**Proteins of human dermal interstitial fluid compared with plasma and red blood cells from healthy volunteers**

Dermal interstitial fluid, the fluid bathing cells in the skin, was drawn from the forearms of healthy adults with a pressure-driven hollow microneedle device. After brief centrifugation only the supernatant was kept, to limit red blood cells from trace bleeding. Each volunteer also gave a finger-prick blood sample that was separated into plasma and red blood cells. Interstitial fluid forms largely by filtration of plasma through capillary walls, so most of its proteins are shared with plasma, and red-cell proteins mark blood contamination.

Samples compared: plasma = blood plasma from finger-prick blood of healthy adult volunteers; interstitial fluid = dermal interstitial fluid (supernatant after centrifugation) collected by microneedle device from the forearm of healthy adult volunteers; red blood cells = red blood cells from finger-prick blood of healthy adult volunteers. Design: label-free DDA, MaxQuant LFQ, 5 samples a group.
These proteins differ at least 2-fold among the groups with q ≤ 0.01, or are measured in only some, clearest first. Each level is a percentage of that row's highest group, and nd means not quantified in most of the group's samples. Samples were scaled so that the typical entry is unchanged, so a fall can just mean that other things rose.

- Beta-2-glycoprotein 1 (APOH) [plasma = 100, interstitial fluid = 37, red blood cells = <1]
- Transthyretin (TTR) [plasma = 100, interstitial fluid = 21, red blood cells = <1]
- Antithrombin-III (SERPINC1) [plasma = 90, interstitial fluid = 100, red blood cells = <1]
- Prothrombin (F2) [plasma = 100, interstitial fluid = 74, red blood cells = <1]
- Immunoglobulin heavy constant alpha 1 (IGHA1) [plasma = 100, interstitial fluid = 32, red blood cells = <1]
- Haptoglobin (HP) [plasma = 100, interstitial fluid = 18, red blood cells = <1]
- Complement factor H (CFH) [plasma = 98, interstitial fluid = 100, red blood cells = <1]
- Inter-alpha-trypsin inhibitor heavy chain H4 (ITIH4) [plasma = 100, interstitial fluid = 81, red blood cells = <1]
- Complement factor B (CFB) [plasma = 100, interstitial fluid = 59, red blood cells = <1]
- Apolipoprotein A-IV (APOA4) [plasma = 100, interstitial fluid = 60, red blood cells = <1]
- Immunoglobulin lambda constant 2 (IGLC2) [plasma = 100, interstitial fluid = 29, red blood cells = <1]
- Apolipoprotein A-II (APOA2) [plasma = 100, interstitial fluid = 71, red blood cells = <1]
- Immunoglobulin heavy constant mu (IGHM) [plasma = 100, interstitial fluid = 42, red blood cells = <1]
- Fibronectin (FN1) [plasma = 100, interstitial fluid = 46, red blood cells = <1]
- Apolipoprotein C-I (APOC1) [plasma = 100, interstitial fluid = 5, red blood cells = <1]
- Immunoglobulin heavy constant gamma 2 (IGHG2) [plasma = 100, interstitial fluid = 58, red blood cells = <1]
- Immunoglobulin heavy constant gamma 3 (IGHG3) [plasma = 100, interstitial fluid = 87, red blood cells = <1]
- Alpha-2-HS-glycoprotein (AHSG) [plasma = 100, interstitial fluid = 67, red blood cells = <1]
- Inter-alpha-trypsin inhibitor heavy chain H1 (ITIH1) [plasma = 83, interstitial fluid = 100, red blood cells = <1]
- Plasminogen (PLG) [plasma = 100, interstitial fluid = 94, red blood cells = <1]
- Immunoglobulin lambda-1 light chain (IGLL5/IGLC1) [plasma = 100, interstitial fluid = 26, red blood cells = <1]
- Apolipoprotein B-100 (APOB) [plasma = 100, interstitial fluid = 27, red blood cells = <1]
- Vitamin D-binding protein (GC) [plasma = 66, interstitial fluid = 100, red blood cells = <1]
- Immunoglobulin heavy constant gamma 4 (IGHG4) [plasma = 50, interstitial fluid = 100, red blood cells = <1]
- Apolipoprotein A-I (APOA1) [plasma = 100, interstitial fluid = 32, red blood cells = 1]
- Alpha-1-antitrypsin (SERPINA1) [plasma = 81, interstitial fluid = 100, red blood cells = 1]
- Hemopexin (HPX) [plasma = 72, interstitial fluid = 100, red blood cells = 1]
- Flavin reductase (NADPH) (BLVRB) [plasma = <1, interstitial fluid = <1, red blood cells = 100]
- Catalase (CAT) [plasma = 3, interstitial fluid = 2, red blood cells = 100]
- Carbonic anhydrase 1 (CA1) [plasma = 2, interstitial fluid = 1, red blood cells = 100]
- Clusterin (CLU) [plasma = 100, interstitial fluid = 32, red blood cells = <1]
- Peroxiredoxin-2 (PRDX2) [plasma = <1, interstitial fluid = 1, red blood cells = 100]
- Triosephosphate isomerase (TPI1) [plasma = 1, interstitial fluid = 36, red blood cells = 100]
- Ceruloplasmin (CP) [plasma = 100, interstitial fluid = 55, red blood cells = <1]
- Complement C3 (C3) [plasma = 100, interstitial fluid = 75, red blood cells = 1]
- Alpha-1-acid glycoprotein 2 (ORM2) [plasma = 55, interstitial fluid = 100, red blood cells = 2]
- Alpha-1-acid glycoprotein 1 (ORM1) [plasma = 82, interstitial fluid = 100, red blood cells = 2]
- Hemoglobin subunit delta (HBD) [plasma = 3, interstitial fluid = <1, red blood cells = 100]
- Immunoglobulin kappa constant (IGKC) [plasma = 100, interstitial fluid = 57, red blood cells = 3]
- Serotransferrin (TF) [plasma = 73, interstitial fluid = 100, red blood cells = 2]
- Gelsolin (GSN) [plasma = 21, interstitial fluid = 100, red blood cells = 1]
- Hemoglobin subunit alpha (HBA1) [plasma = 12, interstitial fluid = 2, red blood cells = 100]
- Methanethiol oxidase (SELENBP1) [plasma = 4, interstitial fluid = 3, red blood cells = 100]
- Alpha-2-macroglobulin (A2M) [plasma = 100, interstitial fluid = 56, red blood cells = 2]
- Phosphoglycerate kinase 1 (PGK1) [plasma = 4, interstitial fluid = 26, red blood cells = 100]
- Albumin (ALB) [plasma = 96, interstitial fluid = 100, red blood cells = 3]
- Protein S100-A9 (S100A9) [plasma = 10, interstitial fluid = 1, red blood cells = 100]
- Immunoglobulin kappa light chain (P0DOX7) [plasma = 100, interstitial fluid = 69, red blood cells = 2]
- Superoxide dismutase [Cu-Zn] (SOD1) [plasma = 7, interstitial fluid = 7, red blood cells = 100]
- Complement C5 (C5) [plasma = 29, interstitial fluid = 100, red blood cells = 2]
- Glutathione S-transferase P (GSTP1) [plasma = 3, interstitial fluid = 100, red blood cells = 89]
- Inter-alpha-trypsin inhibitor heavy chain H2 (ITIH2) [plasma = 92, interstitial fluid = 100, red blood cells = 2]
- Adenosine 5'-monophosphoramidase HINT1 (HINT1) [plasma = 7, interstitial fluid = 19, red blood cells = 100]
- Heat shock cognate 71 kDa protein (HSPA8) [plasma = 3, interstitial fluid = 8, red blood cells = 100]
- Hemoglobin subunit beta (HBB) [plasma = 13, interstitial fluid = 4, red blood cells = 100]
- Glyceraldehyde-3-phosphate dehydrogenase (GAPDH) [plasma = 7, interstitial fluid = 18, red blood cells = 100]
- Protein S100-A6 (S100A6) [plasma = 2, interstitial fluid = 8, red blood cells = 100]
- Ubiquitin-like modifier-activating enzyme 1 (UBA1) [plasma = 6, interstitial fluid = 29, red blood cells = 100]
- Ubiquitin-ribosomal protein eL40 fusion protein (UBA52/RPS27A/UBB/…) [plasma = 12, interstitial fluid = 7, red blood cells = 100]
- Fructose-bisphosphate aldolase A (ALDOA) [plasma = 9, interstitial fluid = 14, red blood cells = 100]
- Peroxiredoxin-1 (PRDX1) [plasma = 6, interstitial fluid = 17, red blood cells = 100]
- Ribonuclease inhibitor (RNH1) [plasma = 5, interstitial fluid = 53, red blood cells = 100]
- Peptidyl-prolyl cis-trans isomerase A (PPIA) [plasma = 8, interstitial fluid = 33, red blood cells = 100]
- Pyruvate kinase PKM (PKM) [plasma = 5, interstitial fluid = 100, red blood cells = 6]
- Cofilin-1 (CFL1) [plasma = 10, interstitial fluid = 48, red blood cells = 100]
- Alpha-enolase (ENO1) [plasma = 7, interstitial fluid = 100, red blood cells = 56]
- L-lactate dehydrogenase A chain (LDHA) [plasma = 10, interstitial fluid = 100, red blood cells = 77]
- Transketolase (TKT) [plasma = 12, interstitial fluid = 32, red blood cells = 100]
- Calmodulin-3 (CALM3/CALM2/CALM1) [plasma = 14, interstitial fluid = 46, red blood cells = 100]
- Chloride intracellular channel protein 1 (CLIC1) [plasma = 10, interstitial fluid = 48, red blood cells = 100]
- Heat shock 70 kDa protein 1B (HSPA1B/HSPA1A) [plasma = 9, interstitial fluid = 53, red blood cells = 100]
- Complement component C6 (C6) [plasma = 46, interstitial fluid = 100, red blood cells = 7]
- Profilin-1 (PFN1) [plasma = 16, interstitial fluid = 68, red blood cells = 100]
- 14-3-3 protein zeta/delta (YWHAZ) [plasma = 20, interstitial fluid = 100, red blood cells = 70]
- Filamin-A (FLNA) [plasma = 75, interstitial fluid = 15, red blood cells = 100]
- Heat shock protein HSP 90-alpha (HSP90AA1) [plasma = 25, interstitial fluid = 27, red blood cells = 100]
- Histone H2B type 1-L (H2BC13/H2BC14/H2BC15/…) [plasma = 100, interstitial fluid = 22, red blood cells = 25]
- Histone H2A type 1-J (H2AC14/H2AC12/H2AJ/…) [plasma = 100, interstitial fluid = 16, red blood cells = 46]
- Keratin, type II cytoskeletal 1 (KRT1) [plasma = 21, interstitial fluid = 18, red blood cells = 100]
- Histone H4 (H4C1) [plasma = 66, interstitial fluid = 27, red blood cells = 100]
- Tropomyosin alpha-4 chain (TPM4/TPM2) [plasma = 100, interstitial fluid = 29, red blood cells = 97]
- Tubulin beta-4B chain (TUBB4B/TUBB4A) [plasma = 42, interstitial fluid = 100, red blood cells = 31]
- Thymosin beta-4 (TMSB4X) [plasma = 84, interstitial fluid = 100, red blood cells = 36]
- Collagen alpha-1(I) chain (COL1A1) [plasma = 100, interstitial fluid = 60, red blood cells = 44]

Apolipoproteins carried on large lipoproteins, such as apolipoprotein B-100 and apolipoprotein C-I, sit well below their plasma level in interstitial fluid, which fits size-restricted passage of lipoproteins out of capillaries. Red-cell cytosolic enzymes such as carbonic anhydrase 1, catalase, flavin reductase and Cu-Zn superoxide dismutase peak in the red-cell fraction and are near the floor in both fluids. Immunoglobulin levels vary a lot between people, so plasma-versus-fluid differences for antibody chains should be read cautiously.